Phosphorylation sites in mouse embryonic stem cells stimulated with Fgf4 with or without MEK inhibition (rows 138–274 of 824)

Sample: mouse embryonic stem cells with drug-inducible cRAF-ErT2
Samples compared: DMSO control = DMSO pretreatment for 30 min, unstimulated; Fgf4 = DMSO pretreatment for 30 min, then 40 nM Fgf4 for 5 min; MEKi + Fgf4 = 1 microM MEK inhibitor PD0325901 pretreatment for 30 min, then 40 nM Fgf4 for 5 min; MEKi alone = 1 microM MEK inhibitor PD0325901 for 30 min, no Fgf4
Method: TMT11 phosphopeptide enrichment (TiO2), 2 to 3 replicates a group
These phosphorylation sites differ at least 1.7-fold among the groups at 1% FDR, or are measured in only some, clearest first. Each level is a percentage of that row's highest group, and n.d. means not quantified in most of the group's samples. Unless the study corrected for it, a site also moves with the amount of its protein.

Eif4b S16 (Eukaryotic translation initiation factor 4B) [Q8BGD9]: DMSO control = 100, Fgf4 = 98, MEKi + Fgf4 = 34, MEKi alone = 38; Brpf1 T856 (Peregrin) [B2RRD7]: DMSO control = 31, Fgf4 = 73, MEKi + Fgf4 = 100, MEKi alone = 78; C2orf49 T197 (Ashwin) [Q9BVC5]: DMSO control = 71, Fgf4 = 100, MEKi + Fgf4 = 50, MEKi alone = 48; ARPP19 S23 (cAMP-regulated phosphoprotein 19) [P56211]: DMSO control = 32, Fgf4 = 70, MEKi + Fgf4 = 100, MEKi alone = 90; Osbp S236 (Oxysterol-binding protein 1) [Q3B7Z2]: DMSO control = 100, Fgf4 = 57, MEKi + Fgf4 = 33, MEKi alone = 42; Arid1a S1927 (AT-rich interactive domain-containing protein 1A) [A2BH40]: DMSO control = 32, Fgf4 = 88, MEKi + Fgf4 = 100, MEKi alone = 84; Srrm2 T1074 (Serine/arginine repetitive matrix protein 2) [Q8BTI8]: DMSO control = 35, Fgf4 = 65, MEKi + Fgf4 = 100, MEKi alone = 78; Trip12 S1111 (E3 ubiquitin-protein ligase TRIP12) [G5E870]: DMSO control = 38, Fgf4 = 45, MEKi + Fgf4 = 100, MEKi alone = 100; CLASP2 S8 (CLIP-associating protein 2) [O75122]: DMSO control = 100, Fgf4 = 48, MEKi + Fgf4 = 33, MEKi alone = 39; Ahdc1 T34 (Transcription factor Gibbin) [Q6PAL7]: DMSO control = 51, Fgf4 = 100, MEKi + Fgf4 = 45, MEKi alone = 49; Smarca4 S1384 (SWI/SNF-related matrix-associated actin-dependent regulator of chromatin subfamily A member 4) [Q3TKT4]: DMSO control = 26, Fgf4 = 69, MEKi + Fgf4 = 100, MEKi alone = 57; Akap12 S244 (A-kinase anchor protein 12) [Q9WTQ5]: DMSO control = 35, Fgf4 = 79, MEKi + Fgf4 = 100, MEKi alone = 86; Ezh2 S380 (Histone-lysine N-methyltransferase EZH2) [Q61188]: DMSO control = 100, Fgf4 = 63, MEKi + Fgf4 = 32, MEKi alone = 51; Trim33 S1134 (E3 ubiquitin-protein ligase TRIM33) [Q99PP7]: DMSO control = 100, Fgf4 = 81, MEKi + Fgf4 = 38, MEKi alone = 33; Braf S135 (Serine/threonine-protein kinase B-raf) [P28028]: DMSO control = 100, Fgf4 = 53, MEKi + Fgf4 = 34, MEKi alone = 36; Mprip S371 (Myosin phosphatase Rho-interacting protein) [P97434]: DMSO control = 36, Fgf4 = 59, MEKi + Fgf4 = 100, MEKi alone = 75; Npm1 S258 (Nucleophosmin) [Q61937]: DMSO control = 34, Fgf4 = 67, MEKi + Fgf4 = 100, MEKi alone = 91; Tgoln1/Tgoln2 T213 (Trans-Golgi network integral membrane protein 1) [Q62313]: DMSO control = 100, Fgf4 = 47, MEKi + Fgf4 = 34, MEKi alone = 36; Zc3h13 S1297 (Zinc finger CCCH domain-containing protein 13) [E9Q784]: DMSO control = 34, Fgf4 = 52, MEKi + Fgf4 = 100, MEKi alone = 60; Sun1 S48 (SUN domain-containing protein 1) [Q9D666]: DMSO control = 100, Fgf4 = 53, MEKi + Fgf4 = 41, MEKi alone = 46; Chd8 T2039 (Chromodomain-helicase-DNA-binding protein 8) [Q09XV5]: DMSO control = 77, Fgf4 = 100, MEKi + Fgf4 = 45, MEKi alone = 47; Atrx S691 (Transcriptional regulator ATRX) [Q61687]: DMSO control = 100, Fgf4 = 55, MEKi + Fgf4 = 31, MEKi alone = 40; RPS8 T130 (Small ribosomal subunit protein eS8) [P62241]: DMSO control = 100, Fgf4 = 59, MEKi + Fgf4 = 42, MEKi alone = 42.
Bclaf1 S483 (Bcl-2-associated transcription factor 1) [Q8K019]: DMSO control = 100, Fgf4 = 53, MEKi + Fgf4 = 34, MEKi alone = 42; Chd8 S2040 (Chromodomain-helicase-DNA-binding protein 8) [Q09XV5]: DMSO control = 71, Fgf4 = 100, MEKi + Fgf4 = 44, MEKi alone = 47; Trim24 S1043 (Transcription intermediary factor 1-alpha) [Q64127]: DMSO control = 78, Fgf4 = 100, MEKi + Fgf4 = 46, MEKi alone = 44; Zc3h11a S740 (Zinc finger CCCH domain-containing protein 11A) [Q6NZF1]: DMSO control = 68, Fgf4 = 100, MEKi + Fgf4 = 57, MEKi alone = 50; Iws1 S295 (Protein IWS1 homolog) [Q8C1D8]: DMSO control = 100, Fgf4 = 50, MEKi + Fgf4 = 35, MEKi alone = 48; Rif1 S2191 (Telomere-associated protein RIF1) [Q6PR54]: DMSO control = 31, Fgf4 = 57, MEKi + Fgf4 = 100, MEKi alone = 87; Marcks S113 (Myristoylated alanine-rich C-kinase substrate) [P26645]: DMSO control = 76, Fgf4 = 100, MEKi + Fgf4 = 49, MEKi alone = 58; Cic S2275 (Protein capicua homolog) [Q924A2]: DMSO control = 86, Fgf4 = 100, MEKi + Fgf4 = 44, MEKi alone = 49; Xaf1 S128 (XIAP-associated factor 1) [Q5NBU8]: DMSO control = 35, Fgf4 = 59, MEKi + Fgf4 = 100, MEKi alone = 66; HNF1B/HNF1A Y169 and/or Y172 (Hepatocyte nuclear factor 1-beta) [P35680]: DMSO control = 100, Fgf4 = 57, MEKi + Fgf4 = 38, MEKi alone = 32; Znf462 S2485 (Zinc finger protein 462) [B1AWL2]: DMSO control = 100, Fgf4 = 64, MEKi + Fgf4 = 34, MEKi alone = 34; Cep170/Plin5 S1152 (Centrosomal protein of 170 kDa) [Q6A065]: DMSO control = 59, Fgf4 = 100, MEKi + Fgf4 = 43, MEKi alone = 39; Ahnak S4890 (AHNAK nucleoprotein) [E9Q616]: DMSO control = 94, Fgf4 = 100, MEKi + Fgf4 = 42, MEKi alone = 45; Nup93 S82 (Nuclear pore complex protein Nup93) [Q8BJ71]: DMSO control = 59, Fgf4 = 100, MEKi + Fgf4 = 41, MEKi alone = 39; Erf T193 and/or S194 (ETS domain-containing transcription factor ERF) [P70459]: DMSO control = 80, Fgf4 = 100, MEKi + Fgf4 = 50, MEKi alone = 52; Hdgf S132 (Hepatoma-derived growth factor) [P51859]: DMSO control = 36, Fgf4 = 51, MEKi + Fgf4 = 100, MEKi alone = 61; Naa38 S25 and/or S29 (N-alpha-acetyltransferase 38, NatC auxiliary subunit) [Q9D2U5]: DMSO control = 73, Fgf4 = 48, MEKi + Fgf4 = 97, MEKi alone = 100; Foxk2 S8 (Forkhead box protein K2) [Q3UCQ1]: DMSO control = 32, Fgf4 = 40, MEKi + Fgf4 = 100, MEKi alone = 62; Prpf38b S468 (Pre-mRNA-splicing factor 38B) [Q80SY5]: DMSO control = 35, Fgf4 = 57, MEKi + Fgf4 = 100, MEKi alone = 66; Incenp S135 (Inner centromere protein) [Q9WU62]: DMSO control = 35, Fgf4 = 58, MEKi + Fgf4 = 100, MEKi alone = 91; Dapk3 S306 and/or S307 (Death-associated protein kinase 3) [O54784]: DMSO control = 41, Fgf4 = 61, MEKi + Fgf4 = 100, MEKi alone = 75; Ddx27 S133 (Probable ATP-dependent RNA helicase DDX27) [Q921N6]: DMSO control = 100, Fgf4 = 51, MEKi + Fgf4 = 34, MEKi alone = 44; Fbrsl1 S806 (Fibrosin-like 1) [E9Q9T0]: DMSO control = 36, Fgf4 = 71, MEKi + Fgf4 = 100, MEKi alone = 88.
C2orf49 S189 (Ashwin) [Q9BVC5]: DMSO control = 75, Fgf4 = 100, MEKi + Fgf4 = 52, MEKi alone = 51; Rfc1 T350 (Replication factor C subunit 1) [P35601]: DMSO control = 32, Fgf4 = 61, MEKi + Fgf4 = 100, MEKi alone = 91; Cherp S813 (Calcium homeostasis endoplasmic reticulum protein) [Q8CGZ0]: DMSO control = 100, Fgf4 = 52, MEKi + Fgf4 = 36, MEKi alone = 36; Sos1 S1120 (Son of sevenless homolog 1) [Q62245]: DMSO control = 51, Fgf4 = 100, MEKi + Fgf4 = 65, MEKi alone = 44; Zc3h11a T744 (Zinc finger CCCH domain-containing protein 11A) [Q6NZF1]: DMSO control = 73, Fgf4 = 100, MEKi + Fgf4 = 56, MEKi alone = 53; Ctr9 S970 (RNA polymerase-associated protein CTR9 homolog) [Q62018]: DMSO control = 100, Fgf4 = 52, MEKi + Fgf4 = 34, MEKi alone = 44; Mcm3 S725 (DNA replication licensing factor MCM3) [P25206]: DMSO control = 100, Fgf4 = 67, MEKi + Fgf4 = 35, MEKi alone = 46; Zmym2 S112 (Zinc finger MYM-type protein 2) [Q9CU65]: DMSO control = 67, Fgf4 = 100, MEKi + Fgf4 = 44, MEKi alone = 46; Tjp2 S948 (Tight junction protein 2) [Q9Z0U1]: DMSO control = 34, Fgf4 = 43, MEKi + Fgf4 = 100, MEKi alone = 58; Srrm2 S522 and/or S524 (Serine/arginine repetitive matrix protein 2) [Q8BTI8]: DMSO control = 34, Fgf4 = 65, MEKi + Fgf4 = 100, MEKi alone = 70; Stac2 S48 (SH3 and cysteine-rich domain-containing protein 2) [Q8R1B0]: DMSO control = 100, Fgf4 = 53, MEKi + Fgf4 = 34, MEKi alone = 62; Golga5 S116 (Golgin subfamily A member 5) [Q9QYE6]: DMSO control = 100, Fgf4 = 63, MEKi + Fgf4 = 36, MEKi alone = 38; Atad2b S1340 (ATPase family, AAA domain containing 2B) [E9Q166]: DMSO control = 100, Fgf4 = 65, MEKi + Fgf4 = 38, MEKi alone = 52; Ccnyl1/Ccny S101 (Cyclin-Y-like protein 1) [D3YUJ3]: DMSO control = 43, Fgf4 = 70, MEKi + Fgf4 = 100, MEKi alone = 88; HSPA8 S362 (Heat shock cognate 71 kDa protein) [P11142]: DMSO control = 100, Fgf4 = 78, MEKi + Fgf4 = 39, MEKi alone = 43; Ube2o S893 ((E3-independent) E2 ubiquitin-conjugating enzyme UBE2O) [Q6ZPJ3]: DMSO control = 100, Fgf4 = 68, MEKi + Fgf4 = 38, MEKi alone = 52; Wiz S1015 (Protein Wiz) [O88286]: DMSO control = 60, Fgf4 = 100, MEKi + Fgf4 = 45, MEKi alone = 52; Alkbh5 S70 (RNA demethylase ALKBH5) [Q3TSG4]: DMSO control = 100, Fgf4 = 59, MEKi + Fgf4 = 38, MEKi alone = 52; Rfc1 S266 (Replication factor C subunit 1) [P35601]: DMSO control = 37, Fgf4 = 65, MEKi + Fgf4 = 100, MEKi alone = 74; Nipbl S872 (Nipped-B-like protein) [Q6KCD5]: DMSO control = 37, Fgf4 = 61, MEKi + Fgf4 = 100, MEKi alone = 71; Bin1 S332 (Myc box-dependent-interacting protein 1) [O08539]: DMSO control = 100, Fgf4 = 54, MEKi + Fgf4 = 36, MEKi alone = 38; Tasor S1078 (Protein TASOR) [Q69ZR9]: DMSO control = 63, Fgf4 = 100, MEKi + Fgf4 = 49, MEKi alone = 49; Thrap3 S320 (Thyroid hormone receptor-associated protein 3) [Q569Z6]: DMSO control = 100, Fgf4 = 53, MEKi + Fgf4 = 35, MEKi alone = 44.
Marcksl1 T170 (MARCKS-related protein) [P28667]: DMSO control = 41, Fgf4 = 72, MEKi + Fgf4 = 100, MEKi alone = 87; Map1b S933 (Microtubule-associated protein 1B) [P14873]: DMSO control = 34, Fgf4 = 72, MEKi + Fgf4 = 100, MEKi alone = 90; Znf532 S346 (Zinc finger protein 532) [Q6NXK2]: DMSO control = 100, Fgf4 = 67, MEKi + Fgf4 = 38, MEKi alone = 51; Fam193b S813 (Protein FAM193B) [Q3U2K0]: DMSO control = 50, Fgf4 = 100, MEKi + Fgf4 = 46, MEKi alone = 45; PPP2R5E S30 (Serine/threonine-protein phosphatase 2A 56 kDa regulatory subunit epsilon isoform) [Q16537]: DMSO control = 100, Fgf4 = 50, MEKi + Fgf4 = 36, MEKi alone = 49; Sos1 S1123 (Son of sevenless homolog 1) [Q62245]: DMSO control = 53, Fgf4 = 100, MEKi + Fgf4 = 87, MEKi alone = 45; Rprd2 S633 (Regulation of nuclear pre-mRNA domain-containing protein 2) [Q6NXI6]: DMSO control = 100, Fgf4 = 74, MEKi + Fgf4 = 40, MEKi alone = 47; Lsg1 S258 (Large subunit GTPase 1 homolog) [Q3UM18]: DMSO control = 100, Fgf4 = 60, MEKi + Fgf4 = 36, MEKi alone = 50; Dpf2 S244 (Zinc finger protein ubi-d4) [Q61103]: DMSO control = 100, Fgf4 = 45, MEKi + Fgf4 = 36, MEKi alone = 55; C2orf49 S182 (Ashwin) [Q9BVC5]: DMSO control = 100, Fgf4 = 42, MEKi + Fgf4 = 58, MEKi alone = 77; Arid4a S541 (AT-rich interactive domain-containing protein 4A) [F8VPQ2]: DMSO control = 100, Fgf4 = 60, MEKi + Fgf4 = 37, MEKi alone = 42; Tet2 S39 (Methylcytosine dioxygenase TET2) [Q4JK59]: DMSO control = 39, Fgf4 = 70, MEKi + Fgf4 = 100, MEKi alone = 95; Ezh2 T386 (Histone-lysine N-methyltransferase EZH2) [Q61188]: DMSO control = 100, Fgf4 = 71, MEKi + Fgf4 = 36, MEKi alone = 60; Ezh2 T388 (Histone-lysine N-methyltransferase EZH2) [Q61188]: DMSO control = 100, Fgf4 = 67, MEKi + Fgf4 = 34, MEKi alone = 56; Htatsf1 S533 (17S U2 SnRNP complex component HTATSF1) [Q8BGC0]: DMSO control = 100, Fgf4 = 61, MEKi + Fgf4 = 35, MEKi alone = 44; Scaf1 S1139 and/or S1141 and/or S1142 (Splicing factor, arginine/serine-rich 19) [Q5U4C3]: DMSO control = 100, Fgf4 = 56, MEKi + Fgf4 = 36, MEKi alone = 36; Eif4g1 T1213 (Eukaryotic translation initiation factor 4 gamma 1) [Q6NZJ6]: DMSO control = 100, Fgf4 = 87, MEKi + Fgf4 = 67, MEKi alone = 47; Slc16a1 S210 (Monocarboxylate transporter 1) [P53986]: DMSO control = 100, Fgf4 = 64, MEKi + Fgf4 = 37, MEKi alone = 42; Ahnak S5617 and/or S5620 and/or S5623 (AHNAK nucleoprotein) [E9Q616]: DMSO control = 100, Fgf4 = 47, MEKi + Fgf4 = 38, MEKi alone = 49; Prr12 S909 (Proline-rich protein 12) [E9PYL2]: DMSO control = 100, Fgf4 = 54, MEKi + Fgf4 = 38, MEKi alone = 48; Cul3 Y233 (Cullin-3) [Q9JLV5]: DMSO control = 100, Fgf4 = 50, MEKi + Fgf4 = 43, MEKi alone = 48; Zc3h3 S484 (Zinc finger CCCH domain-containing protein 3) [Q8CHP0]: DMSO control = 100, Fgf4 = 58, MEKi + Fgf4 = 36, MEKi alone = 54; Map1b S2285 (Microtubule-associated protein 1B) [P14873]: DMSO control = 30, Fgf4 = 41, MEKi + Fgf4 = 53, MEKi alone = 100.
Epb41l4a S468 (Band 4.1-like protein 4A) [P52963]: DMSO control = 40, Fgf4 = 60, MEKi + Fgf4 = 100, MEKi alone = 72; Spn S343 and/or S347 (Leukosialin) [P15702]: DMSO control = 100, Fgf4 = 54, MEKi + Fgf4 = 39, MEKi alone = 45; Alkbh5 S65 (RNA demethylase ALKBH5) [Q3TSG4]: DMSO control = 100, Fgf4 = 61, MEKi + Fgf4 = 40, MEKi alone = 54; Fam114a2 S119 (Protein FAM114A2) [Q8VE88]: DMSO control = 72, Fgf4 = 100, MEKi + Fgf4 = 48, MEKi alone = 58; Schip1/Iqcj-Schip1 S327 (Schwannomin-interacting protein 1) [P0DPB4]: DMSO control = 99, Fgf4 = 100, MEKi + Fgf4 = 50, MEKi alone = 61; Epha2 S893 and/or T899 (Ephrin type-A receptor 2) [Q03145]: DMSO control = 85, Fgf4 = 100, MEKi + Fgf4 = 50, MEKi alone = 47; Mepce S126 (7SK snRNA methylphosphate capping enzyme) [Q8K3A9]: DMSO control = 63, Fgf4 = 100, MEKi + Fgf4 = 49, MEKi alone = 46; Rfc1 S12 (Replication factor C subunit 1) [P35601]: DMSO control = 100, Fgf4 = 72, MEKi + Fgf4 = 39, MEKi alone = 48; Gnl3 S468 (Guanine nucleotide-binding protein-like 3) [Q8CI11]: DMSO control = 100, Fgf4 = 54, MEKi + Fgf4 = 39, MEKi alone = 50; Osbpl8 S328 (Oxysterol-binding protein-related protein 8) [B9EJ86]: DMSO control = 100, Fgf4 = 62, MEKi + Fgf4 = 34, MEKi alone = 47; Eif3c Y911 (Eukaryotic translation initiation factor 3 subunit C) [Q8R1B4]: DMSO control = 50, Fgf4 = 100, MEKi + Fgf4 = 73, MEKi alone = 64; Chd8 S2072 (Chromodomain-helicase-DNA-binding protein 8) [Q09XV5]: DMSO control = 100, Fgf4 = 58, MEKi + Fgf4 = 43, MEKi alone = 47; Cd2bp2 S49 (CD2 antigen cytoplasmic tail-binding protein 2) [Q9CWK3]: DMSO control = 44, Fgf4 = 66, MEKi + Fgf4 = 100, MEKi alone = 83; Ncapd2 S1320 (Condensin complex subunit 1) [Q8K2Z4]: DMSO control = 68, Fgf4 = 100, MEKi + Fgf4 = 51, MEKi alone = 51; TENM2 Y2302 and/or Y2311 (Teneurin-2) [Q9NT68]: DMSO control = 100, Fgf4 = 68, MEKi + Fgf4 = 46, MEKi alone = 42; Znf131 S237 (Zinc finger protein 131) [Q8K3J5]: DMSO control = 69, Fgf4 = 100, MEKi + Fgf4 = 48, MEKi alone = 47; Aspscr1 S279 (Tether containing UBX domain for GLUT4) [Q8VBT9]: DMSO control = 66, Fgf4 = 100, MEKi + Fgf4 = 52, MEKi alone = 53; Phldb2 S333 (Pleckstrin homology-like domain family B member 2) [Q8K1N2]: DMSO control = 36, Fgf4 = 46, MEKi + Fgf4 = 100, MEKi alone = 80; Zdhhc5 S380 (Palmitoyltransferase ZDHHC5) [Q8VDZ4]: DMSO control = 100, Fgf4 = 56, MEKi + Fgf4 = 37, MEKi alone = 43; PUF60 S244 (Poly(U)-binding-splicing factor PUF60) [Q9UHX1]: DMSO control = 100, Fgf4 = 58, MEKi + Fgf4 = 41, MEKi alone = 44; Tlk2 S73 (Serine/threonine-protein kinase tousled-like 2) [O55047]: DMSO control = 56, Fgf4 = 100, MEKi + Fgf4 = 90, MEKi alone = 43; DSTN S3 (Destrin) [P60981]: DMSO control = 34, Fgf4 = 40, MEKi + Fgf4 = 40, MEKi alone = 100; Morc2a S737 (ATPase MORC2A) [Q69ZX6]: DMSO control = 38, Fgf4 = 100, MEKi + Fgf4 = 30, MEKi alone = 31.
Psip1 T169 (PC4 and SFRS1-interacting protein) [Q99JF8]: DMSO control = 35, Fgf4 = 70, MEKi + Fgf4 = 88, MEKi alone = 100; Mphosph8 S379 (M-phase phosphoprotein 8) [Q3TYA6]: DMSO control = 100, Fgf4 = 69, MEKi + Fgf4 = 41, MEKi alone = 48; Chd8 S2070 (Chromodomain-helicase-DNA-binding protein 8) [Q09XV5]: DMSO control = 100, Fgf4 = 60, MEKi + Fgf4 = 48, MEKi alone = 52; Samhd1 T634 (Deoxynucleoside triphosphate triphosphohydrolase SAMHD1) [Q60710]: DMSO control = 100, Fgf4 = 58, MEKi + Fgf4 = 37, MEKi alone = 52; Kidins220 T1707 (Kinase D-interacting substrate of 220 kDa) [E9Q9B7]: DMSO control = 42, Fgf4 = 56, MEKi + Fgf4 = 100, MEKi alone = 79; Htatsf1 S528 (17S U2 SnRNP complex component HTATSF1) [Q8BGC0]: DMSO control = 100, Fgf4 = 62, MEKi + Fgf4 = 37, MEKi alone = 46; Gli2 S385 (Zinc finger protein GLI2) [Q0VGT2]: DMSO control = 100, Fgf4 = 65, MEKi + Fgf4 = 44, MEKi alone = 54; Pdap1 Y70 (28 kDa heat- and acid-stable phosphoprotein) [Q3UHX2]: DMSO control = 38, Fgf4 = 66, MEKi + Fgf4 = 100, MEKi alone = 71; Limk2 S293 and/or S298 (LIM domain kinase 2) [O54785]: DMSO control = 100, Fgf4 = 66, MEKi + Fgf4 = 42, MEKi alone = 46; Ccnl2 S424 (Cyclin-L2) [Q9JJA7]: DMSO control = 100, Fgf4 = 53, MEKi + Fgf4 = 45, MEKi alone = 51; Iws1 S269 (Protein IWS1 homolog) [Q8C1D8]: DMSO control = 100, Fgf4 = 68, MEKi + Fgf4 = 42, MEKi alone = 51; Eno1 S263 (Alpha-enolase) [P17182]: DMSO control = 100, Fgf4 = 62, MEKi + Fgf4 = 43, MEKi alone = 45; Sall3 S932 (Sal-like protein 3) [Q62255]: DMSO control = 100, Fgf4 = 67, MEKi + Fgf4 = 43, MEKi alone = 51; Eif4b T450 (Eukaryotic translation initiation factor 4B) [Q8BGD9]: DMSO control = 40, Fgf4 = 58, MEKi + Fgf4 = 73, MEKi alone = 100; C2cd2l S468 (Phospholipid transfer protein C2CD2L) [Q80X80]: DMSO control = 100, Fgf4 = 60, MEKi + Fgf4 = 42, MEKi alone = 47; Lmnb1 S406 (Lamin-B1) [P14733]: DMSO control = 34, Fgf4 = 36, MEKi + Fgf4 = 51, MEKi alone = 100; Lrrc47 S293 (Leucine-rich repeat-containing protein 47) [Q505F5]: DMSO control = 44, Fgf4 = 69, MEKi + Fgf4 = 100, MEKi alone = 83; Atrx S1080 (Transcriptional regulator ATRX) [Q61687]: DMSO control = 100, Fgf4 = 66, MEKi + Fgf4 = 40, MEKi alone = 52; Rsl1d1 S105 (Ribosomal L1 domain-containing protein 1) [Q8BVY0]: DMSO control = 100, Fgf4 = 66, MEKi + Fgf4 = 47, MEKi alone = 54; Ticrr S1763 (Treslin) [Q8BQ33]: DMSO control = 57, Fgf4 = 100, MEKi + Fgf4 = 53, MEKi alone = 50; Map1b S1013 (Microtubule-associated protein 1B) [P14873]: DMSO control = 100, Fgf4 = 60, MEKi + Fgf4 = 36, MEKi alone = 51; Afg2a S244 (ATPase family gene 2 protein homolog A) [Q3UMC0]: DMSO control = 100, Fgf4 = 71, MEKi + Fgf4 = 41, MEKi alone = 45.